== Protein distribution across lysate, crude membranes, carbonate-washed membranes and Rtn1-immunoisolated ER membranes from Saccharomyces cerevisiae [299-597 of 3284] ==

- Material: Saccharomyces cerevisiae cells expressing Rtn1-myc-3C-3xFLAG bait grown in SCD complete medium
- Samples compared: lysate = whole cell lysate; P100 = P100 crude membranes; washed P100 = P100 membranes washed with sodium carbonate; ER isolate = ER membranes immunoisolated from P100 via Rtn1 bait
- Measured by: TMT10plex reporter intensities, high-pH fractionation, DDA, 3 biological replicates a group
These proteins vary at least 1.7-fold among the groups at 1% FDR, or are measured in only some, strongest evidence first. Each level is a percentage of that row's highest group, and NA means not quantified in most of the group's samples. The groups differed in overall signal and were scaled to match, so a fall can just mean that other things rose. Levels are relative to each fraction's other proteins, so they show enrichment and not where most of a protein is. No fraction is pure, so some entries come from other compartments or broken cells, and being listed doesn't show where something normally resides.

GAA1: lysate = 5, P100 = 8, washed P100 = 16, ER isolate = 100; GET2: lysate = 5, P100 = 13, washed P100 = 35, ER isolate = 100; CUE4: lysate = 5, P100 = 8, washed P100 = 25, ER isolate = 100; ERG2: lysate = 5, P100 = 8, washed P100 = 19, ER isolate = 100; MSC3: lysate = 9, P100 = 19, washed P100 = 36, ER isolate = 100; CUE1: lysate = 5, P100 = 8, washed P100 = 26, ER isolate = 100; VRG4: lysate = 5, P100 = 39, washed P100 = 87, ER isolate = 100; GPI14: lysate = 4, P100 = 8, washed P100 = 19, ER isolate = 100; OST6: lysate = 5, P100 = 12, washed P100 = 18, ER isolate = 100; GPM1: lysate = 100, P100 = 11, washed P100 = 4, ER isolate = 3; NAS6: lysate = 100, P100 = 21, washed P100 = 4, ER isolate = 6; ACB1: lysate = 100, P100 = 9, washed P100 = 4, ER isolate = <1; CIC1: lysate = 20, P100 = 42, washed P100 = 5, ER isolate = 100; ERP6: lysate = 4, P100 = 9, washed P100 = 24, ER isolate = 100; ARO3: lysate = 100, P100 = 45, washed P100 = 8, ER isolate = 6; SBH1: lysate = 4, P100 = 7, washed P100 = 29, ER isolate = 100; STI1: lysate = 100, P100 = 15, washed P100 = 10, ER isolate = 3; VMA10: lysate = 100, P100 = 24, washed P100 = 7, ER isolate = 4; ADE6: lysate = 100, P100 = 13, washed P100 = 8, ER isolate = 11; ALT1: lysate = 100, P100 = 24, washed P100 = 5, ER isolate = 3; DED81: lysate = 100, P100 = 13, washed P100 = 5, ER isolate = 3; NEM1: lysate = 6, P100 = 7, washed P100 = 18, ER isolate = 100; VMA16: lysate = 5, P100 = 31, washed P100 = 62, ER isolate = 100; RTC3: lysate = 100, P100 = 47, washed P100 = 5, ER isolate = 3; GET3: lysate = 9, P100 = 9, washed P100 = 11, ER isolate = 100; KAR2: lysate = 7, P100 = 10, washed P100 = 9, ER isolate = 100; CDC60: lysate = 100, P100 = 14, washed P100 = 11, ER isolate = 6.
YPR1: lysate = 100, P100 = 11, washed P100 = 3, ER isolate = 6; NUS1: lysate = 7, P100 = 12, washed P100 = 24, ER isolate = 100; LEM3: lysate = 7, P100 = 22, washed P100 = 52, ER isolate = 100; RNA15: lysate = 100, P100 = 37, washed P100 = 4, ER isolate = 5; STB6: lysate = 6, P100 = 13, washed P100 = 27, ER isolate = 100; ARO8: lysate = 100, P100 = 8, washed P100 = 3, ER isolate = 4; CYS4: lysate = 100, P100 = 12, washed P100 = 6, ER isolate = 4; PHO86: lysate = 5, P100 = 10, washed P100 = 20, ER isolate = 100; ECM1: lysate = 57, P100 = 100, washed P100 = 3, ER isolate = 13; EMA19: lysate = 5, P100 = 8, washed P100 = 20, ER isolate = 100; YMR155W: lysate = 6, P100 = 18, washed P100 = 42, ER isolate = 100; KTR6: lysate = 9, P100 = 24, washed P100 = 59, ER isolate = 100; IZH2: lysate = 5, P100 = 11, washed P100 = 24, ER isolate = 100; UFE1: lysate = 8, P100 = 12, washed P100 = 21, ER isolate = 100; NCL1: lysate = 100, P100 = 18, washed P100 = 6, ER isolate = 14; FES1: lysate = 100, P100 = 25, washed P100 = 11, ER isolate = 5; MRP8: lysate = 100, P100 = 10, washed P100 = 6, ER isolate = 4; UIP5: lysate = 5, P100 = 16, washed P100 = 43, ER isolate = 100; YIF1: lysate = 4, P100 = 8, washed P100 = 19, ER isolate = 100; ATF1: lysate = 7, P100 = 12, washed P100 = 9, ER isolate = 100; YLR036C: lysate = 5, P100 = 11, washed P100 = 24, ER isolate = 100; SAH1: lysate = 100, P100 = 13, washed P100 = 12, ER isolate = 3; ADH4: lysate = 100, P100 = 11, washed P100 = 2, ER isolate = NA; GDH1: lysate = 100, P100 = 16, washed P100 = 6, ER isolate = 3; ALG6: lysate = 6, P100 = 12, washed P100 = 27, ER isolate = 100; SPC1: lysate = 12, P100 = 6, washed P100 = 15, ER isolate = 100; TYS1: lysate = 100, P100 = 12, washed P100 = 3, ER isolate = 4.
ARG1: lysate = 100, P100 = 10, washed P100 = 5, ER isolate = 6; DUG1: lysate = 100, P100 = 11, washed P100 = 4, ER isolate = 3; STE14: lysate = 6, P100 = 11, washed P100 = 21, ER isolate = 100; YAR1: lysate = 100, P100 = 29, washed P100 = 5, ER isolate = 11; RER2: lysate = 7, P100 = 10, washed P100 = 21, ER isolate = 100; YPR098C: lysate = 7, P100 = 11, washed P100 = 27, ER isolate = 100; VMA9: lysate = 7, P100 = 20, washed P100 = 54, ER isolate = 100; CHS2: lysate = 9, P100 = 19, washed P100 = 42, ER isolate = 100; MVD1: lysate = 100, P100 = 11, washed P100 = 3, ER isolate = 3; PHO87: lysate = 8, P100 = 21, washed P100 = 41, ER isolate = 100; EGD1: lysate = 50, P100 = 100, washed P100 = 6, ER isolate = 25; BRF1: lysate = 7, P100 = 11, washed P100 = 23, ER isolate = 100; VTC1: lysate = 2, P100 = 41, washed P100 = 100, ER isolate = 50; ERD2: lysate = 8, P100 = 28, washed P100 = 63, ER isolate = 100; SPT14: lysate = 6, P100 = 10, washed P100 = 23, ER isolate = 100; DNF3: lysate = 10, P100 = 23, washed P100 = 51, ER isolate = 100; YCR043C: lysate = 8, P100 = 41, washed P100 = 100, ER isolate = 75; TSA1: lysate = 100, P100 = 11, washed P100 = 5, ER isolate = 5; SHP1: lysate = 100, P100 = 21, washed P100 = 8, ER isolate = 26; TDA5: lysate = 6, P100 = 9, washed P100 = 21, ER isolate = 100; HMG1: lysate = 8, P100 = 15, washed P100 = 37, ER isolate = 100; AHP1: lysate = 100, P100 = 11, washed P100 = 10, ER isolate = 5; SLA1: lysate = 17, P100 = 25, washed P100 = 9, ER isolate = 100; YNL095C: lysate = 7, P100 = 14, washed P100 = 33, ER isolate = 100; SPO7: lysate = 7, P100 = 12, washed P100 = 21, ER isolate = 100; ROT2: lysate = 10, P100 = 10, washed P100 = 10, ER isolate = 100; PER1: lysate = 5, P100 = 12, washed P100 = 25, ER isolate = 100.
RER1: lysate = 8, P100 = 23, washed P100 = 58, ER isolate = 100; TRM8: lysate = 100, P100 = 21, washed P100 = 3, ER isolate = 41; FPS1: lysate = 7, P100 = 12, washed P100 = 30, ER isolate = 100; NOP15: lysate = 17, P100 = 38, washed P100 = 6, ER isolate = 100; YMR160W: lysate = 10, P100 = 26, washed P100 = 45, ER isolate = 100; MNR2: lysate = 8, P100 = 26, washed P100 = 59, ER isolate = 100; HOC1: lysate = 9, P100 = 32, washed P100 = 77, ER isolate = 100; MNN11: lysate = 8, P100 = 24, washed P100 = 55, ER isolate = 100; YNL134C: lysate = 100, P100 = 12, washed P100 = 3, ER isolate = 4; HMG2: lysate = 8, P100 = 17, washed P100 = 44, ER isolate = 100; LSM4: lysate = 100, P100 = 62, washed P100 = 2, ER isolate = <1; CPR4: lysate = 8, P100 = 11, washed P100 = 23, ER isolate = 100; GLK1: lysate = 100, P100 = 10, washed P100 = 4, ER isolate = 6; RPL38: lysate = 39, P100 = 100, washed P100 = 3, ER isolate = 80; YET2: lysate = 7, P100 = 10, washed P100 = 21, ER isolate = 100; SBP1: lysate = 100, P100 = 41, washed P100 = 11, ER isolate = 6; YMR315W: lysate = 100, P100 = 21, washed P100 = 5, ER isolate = 2; TPM1: lysate = 100, P100 = 9, washed P100 = 11, ER isolate = 2; CSF1: lysate = 8, P100 = 16, washed P100 = 34, ER isolate = 100; CPR6: lysate = 100, P100 = 47, washed P100 = 6, ER isolate = 9; UBA1: lysate = 100, P100 = 15, washed P100 = 7, ER isolate = 19; HOM6: lysate = 100, P100 = 10, washed P100 = 6, ER isolate = 11; PYP1: lysate = 100, P100 = 11, washed P100 = 7, ER isolate = 3; GRE3: lysate = 100, P100 = 11, washed P100 = 3, ER isolate = <1; SYP1: lysate = 12, P100 = 19, washed P100 = 12, ER isolate = 100; DPP1: lysate = 9, P100 = 38, washed P100 = 100, ER isolate = 49; VOA1: lysate = 8, P100 = 20, washed P100 = 52, ER isolate = 100.
INH1: lysate = 100, P100 = 81, washed P100 = 2, ER isolate = 17; SDH7: lysate = 100, P100 = 11, washed P100 = 4, ER isolate = 12; SAM3: lysate = 10, P100 = 23, washed P100 = 54, ER isolate = 100; RPF1: lysate = 18, P100 = 44, washed P100 = 8, ER isolate = 100; STE6: lysate = 7, P100 = 22, washed P100 = 49, ER isolate = 100; FRD1: lysate = 100, P100 = 13, washed P100 = 8, ER isolate = 4; DFG5: lysate = 9, P100 = 18, washed P100 = 40, ER isolate = 100; ELP2: lysate = 100, P100 = 49, washed P100 = 11, ER isolate = 7; HRI1: lysate = 100, P100 = 12, washed P100 = 3, ER isolate = 14; AIM6: lysate = 7, P100 = 11, washed P100 = 17, ER isolate = 100; SLY41: lysate = 5, P100 = 12, washed P100 = 29, ER isolate = 100; YPC1: lysate = 7, P100 = 13, washed P100 = 29, ER isolate = 100; NSA1: lysate = 21, P100 = 48, washed P100 = 8, ER isolate = 100; FLC1: lysate = 11, P100 = 20, washed P100 = 43, ER isolate = 100; YFR018C: lysate = 17, P100 = 14, washed P100 = 6, ER isolate = 100; YNL058C: lysate = 8, P100 = 14, washed P100 = 38, ER isolate = 100; TRS33: lysate = 100, P100 = 12, washed P100 = 2, ER isolate = 5; RMD1: lysate = 9, P100 = 28, washed P100 = 58, ER isolate = 100; GRS1: lysate = 100, P100 = 18, washed P100 = 7, ER isolate = 8; PSA1: lysate = 100, P100 = 13, washed P100 = 5, ER isolate = 4; VMA4: lysate = 100, P100 = 26, washed P100 = 8, ER isolate = 5; FSH1: lysate = 100, P100 = 22, washed P100 = 4, ER isolate = 2; MNN9: lysate = 10, P100 = 27, washed P100 = 67, ER isolate = 100; GSH2: lysate = 100, P100 = 14, washed P100 = 6, ER isolate = 9; FAR3: lysate = 8, P100 = 15, washed P100 = 23, ER isolate = 100; DNF2: lysate = 9, P100 = 21, washed P100 = 49, ER isolate = 100; RIB4: lysate = 100, P100 = 11, washed P100 = 8, ER isolate = 46.
ALG14: lysate = 7, P100 = 8, washed P100 = 19, ER isolate = 100; ALG7: lysate = 3, P100 = 10, washed P100 = 20, ER isolate = 100; WTM1: lysate = 100, P100 = 13, washed P100 = 10, ER isolate = 2; SOL3: lysate = 100, P100 = 14, washed P100 = 6, ER isolate = 2; LIA1: lysate = 100, P100 = 14, washed P100 = 6, ER isolate = 8; GNA1: lysate = 100, P100 = 12, washed P100 = 2, ER isolate = 4; PRO2: lysate = 100, P100 = 12, washed P100 = 4, ER isolate = 5; HAM1: lysate = 100, P100 = 10, washed P100 = 4, ER isolate = 3; TIM13: lysate = 100, P100 = 10, washed P100 = 4, ER isolate = 4; REB1: lysate = 100, P100 = 26, washed P100 = 9, ER isolate = 20; YIM1: lysate = 9, P100 = 20, washed P100 = 37, ER isolate = 100; MNN10: lysate = 9, P100 = 27, washed P100 = 67, ER isolate = 100; ASN1: lysate = 100, P100 = 12, washed P100 = 9, ER isolate = 8; SMT3: lysate = 100, P100 = 20, washed P100 = 7, ER isolate = 13; YJL055W: lysate = 100, P100 = 11, washed P100 = 8, ER isolate = 4; MPD1: lysate = 11, P100 = 23, washed P100 = 6, ER isolate = 100; NDC1: lysate = 10, P100 = 16, washed P100 = 37, ER isolate = 100; APA1: lysate = 100, P100 = 12, washed P100 = 8, ER isolate = 4; RNR4: lysate = 100, P100 = 13, washed P100 = 8, ER isolate = 6; TIM9: lysate = 100, P100 = 54, washed P100 = 5, ER isolate = 15; VAS1: lysate = 100, P100 = 12, washed P100 = 6, ER isolate = 8; YBR126W-A: lysate = 5, P100 = 10, washed P100 = 39, ER isolate = 100; DRS2: lysate = 10, P100 = 26, washed P100 = 62, ER isolate = 100; KTR7: lysate = 9, P100 = 22, washed P100 = 53, ER isolate = 100; NTF2: lysate = 100, P100 = 8, washed P100 = 12, ER isolate = 1; APE2: lysate = 100, P100 = 17, washed P100 = 11, ER isolate = 14; RAD23: lysate = 100, P100 = 18, washed P100 = 8, ER isolate = 10.
HIS1: lysate = 100, P100 = 10, washed P100 = 6, ER isolate = 3; DPH5: lysate = 100, P100 = 12, washed P100 = 6, ER isolate = 7; ALA1: lysate = 100, P100 = 14, washed P100 = 7, ER isolate = 6; PAL1: lysate = 26, P100 = 44, washed P100 = 10, ER isolate = 100; POB3: lysate = 100, P100 = 65, washed P100 = 4, ER isolate = 6; GRE2: lysate = 100, P100 = 12, washed P100 = 4, ER isolate = 12; BAP3: lysate = 7, P100 = 22, washed P100 = 48, ER isolate = 100; MNT3: lysate = 12, P100 = 38, washed P100 = 89, ER isolate = 100; JIP5: lysate = 20, P100 = 41, washed P100 = 12, ER isolate = 100; ARC15: lysate = 100, P100 = 44, washed P100 = 4, ER isolate = 2; MMF1: lysate = 100, P100 = 14, washed P100 = 11, ER isolate = 9; RPA49: lysate = 22, P100 = 39, washed P100 = 11, ER isolate = 100; ADP1: lysate = 11, P100 = 37, washed P100 = 90, ER isolate = 100; PUS1: lysate = 100, P100 = 20, washed P100 = 14, ER isolate = 10; ADE13: lysate = 100, P100 = 27, washed P100 = 6, ER isolate = 17; NHA1: lysate = 11, P100 = 20, washed P100 = 44, ER isolate = 100; ARC1: lysate = 100, P100 = 16, washed P100 = 5, ER isolate = 10; FMN1: lysate = 8, P100 = 10, washed P100 = 24, ER isolate = 100; FUR1: lysate = 100, P100 = 11, washed P100 = 6, ER isolate = 71; ADO1: lysate = 100, P100 = 12, washed P100 = 9, ER isolate = 5; PMI40: lysate = 100, P100 = 12, washed P100 = 6, ER isolate = 3; YJL193W: lysate = 8, P100 = 22, washed P100 = 50, ER isolate = 100; FRS2: lysate = 100, P100 = 13, washed P100 = 6, ER isolate = 1; PGM2: lysate = 100, P100 = 13, washed P100 = 6, ER isolate = 17; THS1: lysate = 100, P100 = 14, washed P100 = 9, ER isolate = 6; GPR1: lysate = 10, P100 = 20, washed P100 = 51, ER isolate = 100; PAB1: lysate = 100, P100 = 36, washed P100 = 11, ER isolate = 9.
KRS1: lysate = 100, P100 = 16, washed P100 = 10, ER isolate = 8; CPR5: lysate = 33, P100 = 19, washed P100 = 10, ER isolate = 100; CDC50: lysate = 11, P100 = 28, washed P100 = 64, ER isolate = 100; CYS3: lysate = 100, P100 = 12, washed P100 = 10, ER isolate = 2; NVJ1: lysate = 8, P100 = 13, washed P100 = 34, ER isolate = 100; PEP4: lysate = 9, P100 = 9, washed P100 = 7, ER isolate = 100; YJU3: lysate = 11, P100 = 21, washed P100 = 42, ER isolate = 100; HSP31: lysate = 100, P100 = 7, washed P100 = 8, ER isolate = 5; GPI1: lysate = 8, P100 = 8, washed P100 = 20, ER isolate = 100; SSE1: lysate = 100, P100 = 23, washed P100 = 6, ER isolate = 6; YJR142W: lysate = 100, P100 = 10, washed P100 = 11, ER isolate = 82; MTD1: lysate = 100, P100 = 14, washed P100 = 5, ER isolate = 11; HEH2: lysate = 12, P100 = 22, washed P100 = 55, ER isolate = 100; PEX15: lysate = 9, P100 = 38, washed P100 = 93, ER isolate = 100; SEC53: lysate = 100, P100 = 12, washed P100 = 8, ER isolate = 7; SAM4: lysate = 100, P100 = 16, washed P100 = 7, ER isolate = 8; PGI1: lysate = 100, P100 = 12, washed P100 = 9, ER isolate = 7; EDE1: lysate = 30, P100 = 27, washed P100 = 11, ER isolate = 100; MNL2: lysate = 11, P100 = 43, washed P100 = 100, ER isolate = 86; ECM5: lysate = 12, P100 = 25, washed P100 = 63, ER isolate = 100; ADK1: lysate = 100, P100 = 12, washed P100 = 10, ER isolate = 7; LDH1: lysate = 10, P100 = 18, washed P100 = 29, ER isolate = 100; MNN2: lysate = 12, P100 = 42, washed P100 = 100, ER isolate = 98; YLR179C: lysate = 100, P100 = 14, washed P100 = 7, ER isolate = 2; ERG6: lysate = 10, P100 = 13, washed P100 = 20, ER isolate = 100; URA1: lysate = 100, P100 = 11, washed P100 = 3, ER isolate = 3; KRE6: lysate = 11, P100 = 23, washed P100 = 51, ER isolate = 100.
YHI9: lysate = 100, P100 = 9, washed P100 = 4, ER isolate = 9; HIS7: lysate = 100, P100 = 11, washed P100 = 8, ER isolate = 11; ALD6: lysate = 100, P100 = 10, washed P100 = 9, ER isolate = 8; YDL012C: lysate = 9, P100 = 22, washed P100 = 60, ER isolate = 100; LPL1: lysate = 10, P100 = 13, washed P100 = 29, ER isolate = 100; OYE2: lysate = 100, P100 = 12, washed P100 = 11, ER isolate = 2; RLP7: lysate = 22, P100 = 44, washed P100 = 8, ER isolate = 100; UBP6: lysate = 100, P100 = 53, washed P100 = 16, ER isolate = 11; THR4: lysate = 100, P100 = 11, washed P100 = 8, ER isolate = 5; ESF2: lysate = 78, P100 = 100, washed P100 = 7, ER isolate = 48; SAM2: lysate = 100, P100 = 12, washed P100 = 7, ER isolate = 1; YPT11: lysate = 9, P100 = 15, washed P100 = 30, ER isolate = 100; NUR1: lysate = 12, P100 = 19, washed P100 = 44, ER isolate = 100; PPT1: lysate = 100, P100 = 33, washed P100 = 20, ER isolate = 10; FUI1: lysate = 11, P100 = 29, washed P100 = 72, ER isolate = 100; PRE7: lysate = 100, P100 = 34, washed P100 = 13, ER isolate = 8; DGR2: lysate = 13, P100 = 24, washed P100 = 21, ER isolate = 100; BUD21: lysate = 42, P100 = 76, washed P100 = 7, ER isolate = 100; RIB3: lysate = 100, P100 = 10, washed P100 = 6, ER isolate = 13; PSD1: lysate = 11, P100 = 17, washed P100 = 39, ER isolate = 100; ALG13: lysate = 10, P100 = 15, washed P100 = 25, ER isolate = 100; SFB3: lysate = 26, P100 = 74, washed P100 = 100, ER isolate = 14; IMD3: lysate = 100, P100 = 17, washed P100 = 14, ER isolate = 2; HIS4: lysate = 100, P100 = 17, washed P100 = 13, ER isolate = 10; MBF1: lysate = 43, P100 = 100, washed P100 = 4, ER isolate = 21; TDH3: lysate = 100, P100 = 14, washed P100 = 7, ER isolate = 19; PXR1: lysate = 12, P100 = 24, washed P100 = 59, ER isolate = 100.
SUC2: lysate = 100, P100 = 20, washed P100 = 7, ER isolate = 24; RPL10: lysate = 26, P100 = 62, washed P100 = 100, ER isolate = 13; EMI2: lysate = 100, P100 = 22, washed P100 = 9, ER isolate = 15; PTC7: lysate = 10, P100 = 11, washed P100 = 19, ER isolate = 100; POM33: lysate = 9, P100 = 20, washed P100 = 39, ER isolate = 100; ADE17: lysate = 100, P100 = 13, washed P100 = 12, ER isolate = 31; SNU13: lysate = 36, P100 = 51, washed P100 = 8, ER isolate = 100; BFR1: lysate = 46, P100 = 100, washed P100 = 4, ER isolate = 21; DNF1: lysate = 11, P100 = 30, washed P100 = 67, ER isolate = 100; RPA34: lysate = 20, P100 = 33, washed P100 = 13, ER isolate = 100; SCL1: lysate = 100, P100 = 37, washed P100 = 19, ER isolate = 14; BUD9: lysate = 12, P100 = 21, washed P100 = 45, ER isolate = 100; NHP2: lysate = 13, P100 = 29, washed P100 = 22, ER isolate = 100; POM34: lysate = 13, P100 = 16, washed P100 = 43, ER isolate = 100; CDC19: lysate = 100, P100 = 18, washed P100 = 12, ER isolate = 12; NOP7: lysate = 19, P100 = 39, washed P100 = 11, ER isolate = 100; BMH2: lysate = 100, P100 = 13, washed P100 = 8, ER isolate = 15; MPS3: lysate = 13, P100 = 18, washed P100 = 48, ER isolate = 100; SYG1: lysate = 13, P100 = 33, washed P100 = 78, ER isolate = 100; NPL3: lysate = 100, P100 = 53, washed P100 = 10, ER isolate = 9; PUS7: lysate = 100, P100 = 15, washed P100 = 9, ER isolate = 12; LCL2: lysate = 11, P100 = 22, washed P100 = 10, ER isolate = 100; DJP1: lysate = 12, P100 = 12, washed P100 = 16, ER isolate = 100; GLN1: lysate = 100, P100 = 21, washed P100 = 8, ER isolate = 7; YMR102C: lysate = 11, P100 = 19, washed P100 = 12, ER isolate = 100; MET6: lysate = 100, P100 = 16, washed P100 = 9, ER isolate = 3; LHP1: lysate = 100, P100 = 36, washed P100 = 12, ER isolate = 6.
UTP14: lysate = 27, P100 = 46, washed P100 = 12, ER isolate = 100; SGM1: lysate = 100, P100 = 65, washed P100 = 9, ER isolate = 12; HAT1: lysate = 100, P100 = 19, washed P100 = 5, ER isolate = 17; SEC28: lysate = 18, P100 = 11, washed P100 = 18, ER isolate = 100; ADE16: lysate = 100, P100 = 15, washed P100 = 11, ER isolate = 8; SMX3: lysate = 100, P100 = 66, washed P100 = 19, ER isolate = 4; ADE57: lysate = 100, P100 = 14, washed P100 = 11, ER isolate = 7; YSA1: lysate = 100, P100 = 9, washed P100 = 3, ER isolate = 8; YHR078W: lysate = 11, P100 = 32, washed P100 = 73, ER isolate = 100; PRD1: lysate = 100, P100 = 18, washed P100 = 13, ER isolate = 73; ESS1: lysate = 100, P100 = 89, washed P100 = 5, ER isolate = 10; RRT8: lysate = 11, P100 = 17, washed P100 = 31, ER isolate = 100; SRP40: lysate = 11, P100 = 19, washed P100 = 51, ER isolate = 100; DCS1: lysate = 100, P100 = 14, washed P100 = 22, ER isolate = 9; TKL2: lysate = 100, P100 = 17, washed P100 = 8, ER isolate = 16; THR1: lysate = 100, P100 = 11, washed P100 = 5, ER isolate = 6; UBX3: lysate = 12, P100 = 33, washed P100 = 66, ER isolate = 100; PHO90: lysate = 14, P100 = 42, washed P100 = 94, ER isolate = 100; YHL008C: lysate = 8, P100 = 15, washed P100 = 28, ER isolate = 100; KEX1: lysate = 13, P100 = 42, washed P100 = 100, ER isolate = 47; CWC21: lysate = 81, P100 = 100, washed P100 = 6, ER isolate = 14; HSP10: lysate = 100, P100 = 18, washed P100 = 7, ER isolate = 5; TRR1: lysate = 100, P100 = 10, washed P100 = 13, ER isolate = 3; TMA7: lysate = 55, P100 = 100, washed P100 = 4, ER isolate = 28; ADH5: lysate = 100, P100 = 14, washed P100 = 13, ER isolate = 7; SER2: lysate = 100, P100 = 13, washed P100 = 4, ER isolate = 7; TDH1: lysate = 100, P100 = 25, washed P100 = 7, ER isolate = 10.
CAN1: lysate = 10, P100 = 27, washed P100 = 63, ER isolate = 100; ANP1: lysate = 13, P100 = 41, washed P100 = 100, ER isolate = 66.